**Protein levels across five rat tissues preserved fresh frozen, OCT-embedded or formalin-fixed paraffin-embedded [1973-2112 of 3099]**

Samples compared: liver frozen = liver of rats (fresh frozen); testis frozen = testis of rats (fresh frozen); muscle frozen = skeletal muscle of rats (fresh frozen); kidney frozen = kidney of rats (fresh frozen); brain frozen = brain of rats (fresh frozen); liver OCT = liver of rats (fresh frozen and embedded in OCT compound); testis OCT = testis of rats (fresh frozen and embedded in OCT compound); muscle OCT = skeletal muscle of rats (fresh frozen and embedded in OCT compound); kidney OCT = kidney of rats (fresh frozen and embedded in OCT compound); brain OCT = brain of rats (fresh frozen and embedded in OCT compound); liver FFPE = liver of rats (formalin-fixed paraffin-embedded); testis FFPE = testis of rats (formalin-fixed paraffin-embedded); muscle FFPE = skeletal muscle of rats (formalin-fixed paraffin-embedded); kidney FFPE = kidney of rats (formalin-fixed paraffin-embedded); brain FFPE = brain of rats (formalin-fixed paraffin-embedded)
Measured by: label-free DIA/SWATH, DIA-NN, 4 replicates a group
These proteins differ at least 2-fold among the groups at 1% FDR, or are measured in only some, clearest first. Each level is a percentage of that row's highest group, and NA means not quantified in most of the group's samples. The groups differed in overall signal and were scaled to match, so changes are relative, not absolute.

| gene name | protein name | liver frozen | testis frozen | muscle frozen | kidney frozen | brain frozen | liver OCT | testis OCT | muscle OCT | kidney OCT | brain OCT | liver FFPE | testis FFPE | muscle FFPE | kidney FFPE | brain FFPE |
| --- | --- | --- | --- | --- | --- | --- | --- | --- | --- | --- | --- | --- | --- | --- | --- | --- |
| Abcc1 | Multidrug resistance-associated protein 1 | NA | 26 | NA | 7 | 100 | NA | NA | NA | 67 | 87 | NA | NA | NA | 91 | 32 |
| Scfd1 | Sec1 family domain-containing protein 1 | 68 | 99 | 29 | 38 | 46 | 46 | 100 | 50 | 37 | 48 | 44 | 74 | NA | 23 | 56 |
| Rps10 | Small ribosomal subunit protein eS10 | 100 | 51 | 38 | 46 | 31 | 91 | 57 | 38 | 49 | 35 | 97 | 51 | 47 | 40 | 28 |
| Ntrk2 | BDNF/NT-3 growth factors receptor | NA | 10 | NA | NA | 43 | NA | NA | NA | NA | 100 | 18 | 31 | NA | NA | 43 |
| Hsd17b6 | 17-beta-hydroxysteroid dehydrogenase type 6 | 70 | NA | 20 | NA | NA | 100 | NA | NA | NA | NA | 53 | NA | 49 | NA | NA |
| Faf2 | FAS-associated factor 2 | 41 | 81 | NA | 33 | 58 | 48 | 100 | NA | 33 | 47 | 33 | 89 | NA | 43 | 43 |
| Tnni1 | Troponin I, slow skeletal muscle | NA | NA | 100 | NA | NA | NA | NA | 9 | NA | NA | NA | NA | 52 | NA | NA |
| Acbd6 | Acyl-CoA-binding domain-containing protein 6 | 70 | 100 | NA | 20 | 64 | NA | 87 | NA | NA | 74 | NA | 68 | NA | NA | 61 |
| Ctnnbl1 | Beta-catenin-like protein 1 | 33 | 69 | NA | 46 | 38 | 46 | 100 | NA | 43 | 47 | 23 | 74 | NA | 28 | 59 |
| Fam162a | Protein FAM162A | 68 | 33 | 89 | 64 | 100 | 87 | 31 | 56 | 53 | 76 | 29 | NA | NA | NA | NA |
| Kif5c | Kinesin heavy chain isoform 5C | NA | 9 | NA | NA | 100 | NA | 16 | NA | NA | 96 | NA | NA | NA | NA | 53 |
| Sel1l | Protein sel-1 homolog 1 | 56 | 31 | NA | NA | 30 | 67 | 34 | NA | 20 | 26 | 100 | 58 | NA | 27 | 38 |
| Gfer | FAD-linked sulfhydryl oxidase ALR | 100 | 50 | NA | 67 | 87 | 83 | 22 | NA | 52 | 31 | 62 | NA | NA | 71 | NA |
| Mrps31 | Small ribosomal subunit protein mS31 | 10 | 41 | NA | 100 | 67 | 55 | 72 | NA | 99 | 68 | NA | NA | NA | NA | NA |
| Ncs1 | Neuronal calcium sensor 1 | NA | NA | NA | 11 | 69 | NA | NA | NA | NA | 100 | NA | NA | NA | NA | 26 |
| Cdc42ep1 | Cdc42 effector protein 1 | NA | NA | NA | 23 | 94 | 15 | NA | NA | 15 | 40 | NA | NA | NA | NA | 100 |
| Them6 | Protein THEM6 | NA | 25 | NA | 18 | 100 | 34 | NA | NA | 25 | 82 | NA | NA | NA | 60 | 87 |
| Dbnl | Drebrin-like protein | 49 | 51 | NA | 52 | 82 | 37 | 48 | NA | 52 | 100 | 40 | 46 | NA | 48 | 89 |
| Mvk | Mevalonate kinase | 100 | 22 | NA | NA | 71 | 58 | 19 | NA | NA | 53 | 86 | NA | NA | NA | 60 |
| Cdk5rap3 | CDK5 regulatory subunit-associated protein 3 | 91 | 90 | NA | 47 | 29 | 94 | 100 | NA | 31 | 57 | 78 | 91 | NA | 56 | 61 |
| Ube4a | Ubiquitin conjugation factor E4 A | 56 | 98 | NA | 40 | 51 | 59 | 100 | NA | 34 | 42 | 51 | 96 | NA | 52 | 46 |
| Acmsd | 2-amino-3-carboxymuconate-6-semialdehyde decarboxylase | 93 | NA | NA | 100 | NA | 5 | NA | NA | 72 | NA | NA | NA | NA | 69 | NA |
| Dlg3 | Disks large homolog 3 | NA | NA | NA | NA | 58 | NA | NA | NA | NA | 100 | 19 | NA | NA | 16 | 82 |
| Tex101 | Testis-expressed protein 101 | NA | 100 | NA | NA | NA | NA | 80 | NA | NA | NA | NA | 30 | NA | NA | NA |
| Slc6a1 | Sodium- and chloride-dependent GABA transporter 1 | NA | NA | NA | NA | 100 | NA | NA | NA | NA | 92 | NA | NA | NA | NA | 19 |
| Ripor2 | Rho family-interacting cell polarization regulator 2 | NA | 24 | NA | 58 | 86 | 73 | 34 | NA | 98 | 89 | 69 | NA | NA | 100 | NA |
| Apoe | Apolipoprotein E | 98 | 35 | 13 | 56 | 92 | 100 | 45 | 33 | 57 | 80 | 90 | 22 | 28 | 41 | 34 |
| Atp1b3 | Sodium/potassium-transporting ATPase subunit beta-3 | 40 | 28 | NA | 33 | 100 | 54 | 42 | 61 | 40 | 88 | NA | NA | NA | 29 | 92 |
| Aspg | 60 kDa lysophospholipase | 30 | NA | NA | 13 | NA | 54 | NA | NA | 23 | NA | 100 | NA | NA | 33 | NA |
| Psmc5 | 26S proteasome regulatory subunit 8 | 72 | 100 | 48 | 50 | 53 | 64 | 96 | 66 | 45 | 57 | 61 | 84 | 47 | 39 | 52 |
| Sfr1 | Swi5-dependent recombination DNA repair protein 1 homolog | NA | 100 | NA | 34 | 15 | NA | 71 | NA | 38 | 43 | NA | 24 | NA | NA | NA |
| Ddx1 | ATP-dependent RNA helicase DDX1 | 57 | 95 | 47 | 62 | 67 | 53 | 100 | 53 | 57 | 62 | 55 | 77 | 57 | 40 | 58 |
| Agap2 | Arf-GAP with GTPase, ANK repeat and PH domain-containing protein 2 | NA | NA | NA | NA | 46 | 14 | NA | NA | 20 | 100 | NA | NA | NA | NA | 60 |
| Pi4ka | Phosphatidylinositol 4-kinase alpha | 19 | 27 | NA | 23 | 74 | 27 | 33 | NA | 27 | 100 | 30 | 42 | NA | 48 | 85 |
| Fam234a | Protein FAM234A | 38 | 22 | NA | 88 | 29 | 41 | 36 | NA | 86 | NA | 34 | 40 | NA | 100 | 35 |
| Slc9a1 | Sodium/hydrogen exchanger 1 | NA | 31 | NA | 29 | 86 | NA | NA | NA | 23 | 54 | NA | NA | NA | NA | 100 |
| Lcmt2 | tRNA wybutosine-synthesizing protein 4 | 25 | 42 | NA | 44 | 62 | 24 | 29 | NA | 41 | 74 | 52 | 63 | NA | 95 | 100 |
| Ssb | Lupus La protein homolog | 35 | 100 | 24 | 37 | 35 | 31 | 83 | 17 | 35 | 33 | 35 | 77 | NA | 34 | 34 |
| Pgls | 6-phosphogluconolactonase | 82 | 61 | 55 | 37 | 42 | 79 | 59 | 49 | 40 | 39 | 100 | 65 | 53 | 39 | 48 |
| Nudcd2 | NudC domain-containing protein 2 | 38 | 100 | 65 | 29 | 34 | 52 | 100 | NA | 39 | 42 | 37 | 60 | NA | 31 | 38 |
| Yes1/Src | Tyrosine-protein kinase Yes | 19 | 58 | NA | 43 | 75 | 22 | 46 | NA | 43 | 80 | 27 | 65 | NA | 50 | 100 |
| Clns1a | Methylosome subunit pICln | 16 | 70 | NA | 23 | 30 | 17 | 54 | NA | 14 | 28 | NA | 100 | 45 | 35 | 41 |
| Lipe | Hormone-sensitive lipase | NA | 79 | NA | 13 | 9 | NA | 84 | 38 | NA | NA | NA | 100 | NA | NA | 19 |
| Rock2 | Rho-associated protein kinase 2 | 13 | 21 | NA | 28 | 69 | NA | 26 | NA | 28 | 100 | NA | 43 | NA | 25 | 70 |
| Echdc1 | Ethylmalonyl-CoA decarboxylase | 45 | 32 | NA | 43 | 67 | 23 | 27 | NA | 30 | 52 | 39 | 41 | NA | 48 | 100 |
| Ppp1r1b | Protein phosphatase 1 regulatory subunit 1B | NA | NA | NA | 7 | 79 | NA | NA | NA | 13 | 31 | NA | NA | NA | 17 | 100 |
| Atox1 | Copper transport protein ATOX1 | 67 | 60 | 19 | 56 | 36 | 100 | 63 | 22 | 55 | 40 | 57 | 29 | NA | 35 | 22 |
| Nes | Nestin | NA | NA | NA | 97 | NA | NA | 58 | NA | 100 | 58 | NA | 15 | NA | 64 | NA |
| Mog | Myelin-oligodendrocyte glycoprotein | NA | NA | NA | NA | 100 | NA | 30 | NA | NA | 76 | NA | NA | NA | NA | 38 |
| Pip4k2a | Phosphatidylinositol 5-phosphate 4-kinase type-2 alpha | NA | NA | NA | 10 | 100 | NA | NA | 79 | 7 | 57 | NA | NA | NA | 38 | 53 |
| Crtc1 | CREB-regulated transcription coactivator 1 | NA | 23 | NA | NA | 67 | NA | 11 | NA | NA | 100 | NA | NA | NA | NA | 42 |
| Spryd4 | SPRY domain-containing protein 4 | 31 | 33 | 65 | 39 | 34 | 56 | 40 | 100 | 33 | 31 | 56 | 37 | 78 | 43 | 29 |
| Agt | Angiotensinogen | 46 | 51 | NA | 100 | 80 | 63 | 57 | NA | 79 | 31 | 82 | 54 | NA | 68 | 71 |
| Dpysl4 | Dihydropyrimidinase-related protein 4 | 42 | 24 | 15 | 13 | 53 | NA | 22 | NA | 10 | 81 | 29 | 26 | NA | 13 | 100 |
| Madd | MAP kinase-activating death domain protein | 10 | 10 | NA | NA | 87 | NA | NA | NA | NA | 100 | NA | NA | NA | NA | 98 |
| Cdc37 | Hsp90 co-chaperone Cdc37 | 75 | 79 | 100 | 42 | 88 | 43 | 59 | 51 | 45 | 79 | 40 | 53 | 73 | 32 | 70 |
| Llgl1 | Lethal(2) giant larvae protein homolog 1 | 12 | NA | NA | NA | 70 | NA | 9 | NA | 15 | 48 | NA | 15 | NA | NA | 100 |
| Strap | Serine-threonine kinase receptor-associated protein | 41 | 67 | 65 | 38 | 54 | 35 | 65 | 74 | 40 | 58 | 27 | 49 | 100 | 27 | 46 |
| Mtor | Serine/threonine-protein kinase mTOR | 25 | 29 | NA | 34 | 65 | 29 | 31 | NA | 33 | 67 | 41 | 50 | NA | 57 | 100 |
| Dlgap3 | Disks large-associated protein 3 | NA | NA | NA | 11 | 28 | NA | NA | 100 | NA | 42 | NA | NA | NA | NA | 26 |
| Prpf19 | Pre-mRNA-processing factor 19 | 35 | 100 | 44 | 32 | 34 | 33 | 96 | 26 | 33 | 35 | 23 | 61 | NA | 23 | 30 |
| Ctbs | Di-N-acetylchitobiase | 67 | NA | NA | 76 | NA | 98 | 18 | NA | 65 | NA | 100 | NA | NA | NA | NA |
| Mlip | Muscular LMNA-interacting protein | NA | NA | 81 | NA | NA | NA | NA | 100 | NA | 16 | NA | NA | 53 | NA | NA |
| Exoc5 | Exocyst complex component 5 | NA | 39 | NA | 35 | 56 | 19 | 39 | NA | 43 | 76 | NA | 54 | NA | 100 | 69 |
| Bhmt2 | S-methylmethionine--homocysteine S-methyltransferase BHMT2 | 100 | NA | NA | 16 | NA | 69 | NA | NA | 10 | NA | 64 | 12 | NA | 20 | NA |
| Coq8b | Atypical kinase COQ8B, mitochondrial | 18 | 58 | NA | 44 | 73 | 37 | 90 | NA | 51 | 66 | 27 | 100 | NA | 40 | 35 |
| Eif2b4 | Translation initiation factor eIF2B subunit delta | 32 | 74 | NA | 33 | 40 | 35 | 84 | NA | 30 | 34 | 64 | 100 | NA | 56 | 50 |
| Isca1 | Iron-sulfur cluster assembly 1 homolog, mitochondrial | NA | 26 | NA | 48 | 89 | 17 | 24 | NA | 31 | 100 | NA | NA | NA | NA | 21 |
| Slc13a2 | Solute carrier family 13 member 2 | NA | 14 | NA | 90 | 91 | 100 | 38 | NA | 85 | 97 | NA | NA | NA | NA | NA |
| Usp15 | Ubiquitin carboxyl-terminal hydrolase 15 | 52 | 28 | 80 | 41 | 51 | 52 | 32 | 100 | 44 | 53 | 47 | 29 | 46 | 36 | 51 |
| Hdgfl3 | Hepatoma-derived growth factor-related protein 3 | NA | 53 | NA | 32 | 80 | NA | 53 | NA | 29 | 86 | NA | 41 | NA | 22 | 100 |
| Cplx1 | Complexin-1 | NA | NA | NA | NA | 100 | NA | NA | NA | NA | 51 | NA | NA | NA | NA | 22 |
| Cox6b2 | Cytochrome c oxidase subunit 6B2 | NA | 100 | NA | NA | NA | NA | 38 | NA | NA | NA | NA | 22 | NA | NA | NA |
| Eif5a | Eukaryotic translation initiation factor 5A-1 | 74 | 94 | 80 | 67 | 47 | 79 | 94 | 100 | 62 | 45 | 71 | 43 | 39 | 27 | 20 |
| Ptma | Prothymosin alpha | 58 | 72 | 48 | 100 | 72 | 27 | 51 | 14 | 59 | 40 | 42 | 42 | NA | 28 | 45 |
| Fen1 | Flap endonuclease 1 | 9 | 43 | NA | 14 | 32 | NA | 69 | NA | 16 | 34 | NA | 25 | NA | NA | 100 |
| Cox7c | Cytochrome c oxidase subunit 7C, mitochondrial | 23 | 19 | 30 | 60 | 43 | 41 | 46 | 36 | 100 | 86 | NA | NA | NA | 19 | 12 |
| Arrb1 | Beta-arrestin-1 | 15 | 11 | NA | 22 | 81 | 17 | NA | NA | 25 | 100 | NA | NA | NA | 37 | 60 |
| Rab3gap2 | Rab3 GTPase-activating protein non-catalytic subunit | 30 | 50 | NA | 26 | 94 | 30 | 58 | NA | 15 | 100 | 24 | 70 | NA | 90 | 98 |
| Pxmp2 | Peroxisomal membrane protein 2 | 81 | NA | NA | 16 | NA | 100 | NA | NA | 27 | NA | NA | NA | NA | NA | NA |
| Bcl2l1 | Bcl-2-like protein 1 | 28 | 35 | NA | 100 | 95 | NA | NA | NA | 59 | 63 | NA | 44 | NA | 88 | 67 |
| Keg1 | Glycine N-acyltransferase-like protein Keg1 | 100 | NA | NA | 61 | NA | 59 | NA | NA | 27 | NA | 25 | NA | NA | 56 | NA |
| Dhx36 | ATP-dependent DNA/RNA helicase DHX36 | NA | 43 | NA | 31 | 63 | 88 | 82 | NA | 22 | 38 | 39 | 100 | NA | NA | 67 |
| Rab18 | Ras-related protein Rab-18 | 74 | 83 | 46 | 39 | 83 | 79 | 83 | 53 | 40 | 100 | 69 | 66 | 57 | 36 | 61 |
| Asap1 | Arf-GAP with SH3 domain, ANK repeat and PH domain-containing protein 1 | 12 | 14 | NA | 22 | 67 | 18 | 18 | NA | 26 | 100 | NA | NA | NA | NA | 30 |
| Acsbg2 | Long-chain-fatty-acid--CoA ligase ACSBG2 | 33 | 34 | NA | 100 | 88 | 45 | 41 | NA | 94 | NA | 32 | 34 | NA | 55 | 66 |
| Wbp11 | WW domain-binding protein 11 | 24 | 100 | NA | 24 | 21 | 31 | 96 | NA | 23 | 84 | 28 | 71 | NA | 34 | 21 |
| Pdp2 | [Pyruvate dehydrogenase [acetyl-transferring]]-phosphatase 2, mitochondrial | NA | NA | NA | 100 | 26 | 15 | NA | NA | 58 | NA | 34 | NA | NA | 73 | NA |
| Psmd1 | 26S proteasome non-ATPase regulatory subunit 1 | 65 | 80 | 55 | 46 | 51 | 59 | 77 | 51 | 46 | 56 | 69 | 100 | 79 | 53 | 60 |
| Ube2i | SUMO-conjugating enzyme UBC9 | 46 | 96 | NA | 38 | 30 | 43 | 100 | NA | 46 | 43 | 20 | 43 | NA | 21 | 17 |
| Cnksr2 | Connector enhancer of kinase suppressor of ras 2 | NA | NA | NA | NA | 27 | 8 | NA | NA | NA | 100 | NA | NA | NA | NA | 29 |
| Chkb | Choline/ethanolamine kinase | 43 | 38 | NA | 42 | 47 | 32 | 34 | NA | 51 | 55 | 72 | 81 | NA | 100 | 93 |
| Gfpt1 | Glutamine--fructose-6-phosphate aminotransferase [isomerizing] 1 | 91 | 48 | NA | 28 | 14 | 92 | 48 | NA | 38 | 17 | 100 | 58 | NA | 44 | 25 |
| Sigmar1 | Sigma non-opioid intracellular receptor 1 | 50 | NA | NA | NA | NA | 50 | NA | NA | 18 | NA | 100 | 19 | NA | NA | 28 |
| Nt5e | 5'-nucleotidase | 78 | 100 | 32 | 74 | 73 | 58 | 92 | NA | 73 | 49 | 58 | 60 | NA | 39 | 50 |
| Stx17 | Syntaxin-17 | 100 | 70 | NA | 25 | 41 | 84 | 63 | NA | 35 | 43 | NA | 27 | NA | NA | 19 |
| Ncan | Neurocan core protein | NA | NA | NA | NA | 31 | NA | NA | NA | NA | 100 | NA | NA | NA | NA | 86 |
| Thrap3 | Thyroid hormone receptor-associated protein 3 | 47 | 100 | NA | 37 | 32 | 42 | 94 | NA | 38 | 32 | 14 | 49 | NA | 23 | 31 |
| Spmap2 | Sperm microtubule associated protein 2 | 71 | 14 | NA | NA | NA | NA | 13 | NA | NA | NA | 100 | 12 | NA | NA | NA |
| Ldhc | L-lactate dehydrogenase C chain | NA | 100 | 38 | NA | NA | NA | 78 | NA | NA | NA | NA | 51 | NA | NA | NA |
| Wdr35 | WD repeat-containing protein 35 | NA | 81 | NA | 28 | NA | NA | 85 | NA | NA | NA | NA | 100 | NA | NA | 29 |
| Dap | Death-associated protein 1 | 47 | NA | NA | 18 | NA | 100 | NA | NA | 44 | NA | NA | NA | NA | NA | NA |
| Wbp2 | WW domain-binding protein 2 | 19 | 31 | 39 | 15 | 81 | 13 | 29 | 24 | 25 | 100 | NA | 23 | NA | NA | 54 |
| Slc22a2 | Solute carrier family 22 member 2 | NA | NA | NA | 56 | NA | NA | NA | NA | 100 | NA | NA | NA | NA | 18 | NA |
| Numb | Protein numb homolog | 62 | 42 | NA | 82 | 67 | 100 | 28 | NA | 73 | 73 | 79 | NA | NA | 57 | 43 |
| Mfn2 | Mitofusin-2 | 30 | 26 | NA | 39 | 100 | 47 | 29 | 25 | 37 | 88 | 40 | 32 | NA | 50 | 77 |
| Rad23b | UV excision repair protein RAD23 homolog B | 89 | 79 | 62 | 53 | 82 | 96 | 71 | 54 | 51 | 100 | 82 | 75 | 54 | 42 | 87 |
| Gria1 | Glutamate receptor 1 | NA | NA | NA | NA | 24 | NA | NA | NA | NA | 100 | NA | NA | NA | NA | 90 |
| Tdrp | Testis development-related protein | NA | 100 | NA | 21 | 26 | NA | 92 | NA | 28 | NA | NA | 64 | NA | 23 | NA |
| Insl6 | Insulin-like peptide INSL6 | NA | 100 | NA | NA | NA | NA | 73 | NA | NA | NA | NA | 24 | NA | NA | NA |
| Rab31 | Ras-related protein Rab-31 | 35 | 75 | 38 | 48 | 83 | 26 | 72 | NA | 36 | 100 | NA | 45 | NA | 34 | 75 |
| Mrpl40 | Large ribosomal subunit protein mL40 | 65 | 46 | NA | 42 | 34 | NA | 39 | NA | 41 | 32 | 90 | 100 | NA | 81 | 74 |
| Etf1 | Eukaryotic peptide chain release factor subunit 1 | 63 | 82 | NA | 40 | 35 | 52 | 76 | NA | 33 | 33 | 59 | 100 | 32 | 48 | 32 |
| Vamp5 | Vesicle-associated membrane protein 5 | 13 | NA | 100 | 16 | NA | 13 | NA | 54 | 19 | NA | NA | NA | NA | NA | NA |
| Khdrbs1 | KH domain-containing, RNA-binding, signal transduction-associated protein 1 | 26 | 100 | 38 | 37 | 48 | 23 | 90 | NA | 36 | 49 | 20 | 50 | NA | 17 | 27 |
| Amdhd2 | N-acetylglucosamine-6-phosphate deacetylase | NA | 24 | NA | 100 | NA | 15 | 41 | NA | 99 | 23 | NA | 37 | NA | 97 | NA |
| Apba1 | Amyloid-beta A4 precursor protein-binding family A member 1 | NA | 31 | NA | NA | 100 | NA | 16 | NA | NA | 85 | NA | NA | NA | NA | 88 |
| Minpp1 | Multiple inositol polyphosphate phosphatase 1 | 26 | 19 | 52 | 39 | 14 | 20 | 16 | 100 | 38 | 16 | 29 | 30 | NA | 57 | 32 |
| Tm9sf4 | Transmembrane 9 superfamily member 4 | 100 | 63 | NA | 71 | 44 | 94 | 69 | NA | 82 | 29 | 73 | 87 | NA | 85 | 54 |
| Dnaja1 | DnaJ homolog subfamily A member 1 | 100 | 84 | NA | 47 | 57 | 74 | 79 | NA | 39 | 49 | 73 | 79 | NA | 42 | 51 |
| Eif4a3 | Eukaryotic initiation factor 4A-III | 24 | 65 | 14 | 30 | 25 | 29 | 69 | NA | 27 | 25 | 38 | 100 | 24 | 47 | 49 |
| Magoh | Protein mago nashi homolog | 31 | 69 | NA | 40 | 26 | 33 | 82 | NA | 37 | 33 | 31 | 100 | NA | 62 | 45 |
| Faf1 | FAS-associated factor 1 | 26 | 70 | NA | 40 | 43 | 39 | 75 | 49 | 52 | 27 | 37 | 100 | NA | 26 | 47 |
| Naxd | ATP-dependent (S)-NAD(P)H-hydrate dehydratase | 48 | 57 | 35 | 35 | 39 | 80 | 54 | 64 | 33 | 56 | 100 | 63 | NA | 41 | 53 |
| Casq2 | Calsequestrin-2 | NA | NA | 100 | NA | NA | NA | NA | 16 | NA | NA | NA | NA | 31 | NA | NA |
| Bid | BH3-interacting domain death agonist | 62 | NA | NA | 19 | NA | 67 | NA | NA | 21 | NA | 100 | NA | NA | NA | NA |
| Trim2 | Tripartite motif-containing protein 2 | NA | NA | NA | NA | 93 | NA | NA | NA | NA | 100 | NA | NA | NA | 13 | 73 |
| Shank2 | SH3 and multiple ankyrin repeat domains protein 2 | NA | NA | NA | 18 | 23 | NA | NA | NA | NA | 100 | NA | NA | NA | NA | 43 |
| Nmt1 | Glycylpeptide N-tetradecanoyltransferase 1 | 77 | 100 | 90 | 35 | 50 | 43 | 80 | 76 | 36 | 66 | 65 | 59 | NA | 24 | 46 |
| Ido2 | Indoleamine 2,3-dioxygenase 2 | 42 | NA | NA | 10 | 26 | 61 | NA | NA | NA | 53 | 100 | NA | NA | NA | NA |
| Rpap3 | RNA polymerase II-associated protein 3 | NA | 90 | NA | 18 | 33 | 40 | 80 | NA | 28 | NA | NA | 100 | NA | NA | NA |
| Rab27b | Ras-related protein Rab-27B | 16 | NA | NA | NA | 100 | 42 | NA | NA | NA | 67 | 83 | NA | NA | NA | 88 |
| Neo1 | Neogenin | NA | 36 | NA | 17 | 73 | NA | 58 | NA | NA | 69 | NA | 30 | NA | NA | 100 |
| Exoc3 | Exocyst complex component 3 | 18 | 29 | NA | 50 | 84 | 33 | 40 | NA | 54 | 100 | NA | 46 | NA | 55 | 86 |
| Mrpl14 | Large ribosomal subunit protein uL14m | NA | 49 | NA | 100 | 77 | 22 | 34 | NA | 69 | 79 | NA | NA | NA | NA | NA |
| Cstf1 | Cleavage stimulation factor subunit 1 | 46 | 64 | NA | 33 | NA | 21 | 87 | NA | 25 | NA | 59 | 100 | NA | NA | NA |
| Cyp4f1 | Cytochrome P450 4F1 | 69 | NA | NA | 14 | NA | 63 | NA | NA | 17 | NA | 100 | NA | NA | 41 | 38 |
| Timm10 | Mitochondrial import inner membrane translocase subunit Tim10 | 42 | 30 | 85 | 68 | 97 | 39 | 28 | NA | 46 | 100 | NA | NA | NA | NA | NA |
| Eif4a2 | Eukaryotic initiation factor 4A-II | 53 | 100 | 44 | 48 | 60 | 50 | 92 | 64 | 51 | 69 | 62 | 88 | 55 | 44 | 54 |
| Ppat | Amidophosphoribosyltransferase | 30 | 31 | 31 | 57 | 35 | 65 | 34 | NA | 47 | 30 | 100 | 50 | NA | 80 | 86 |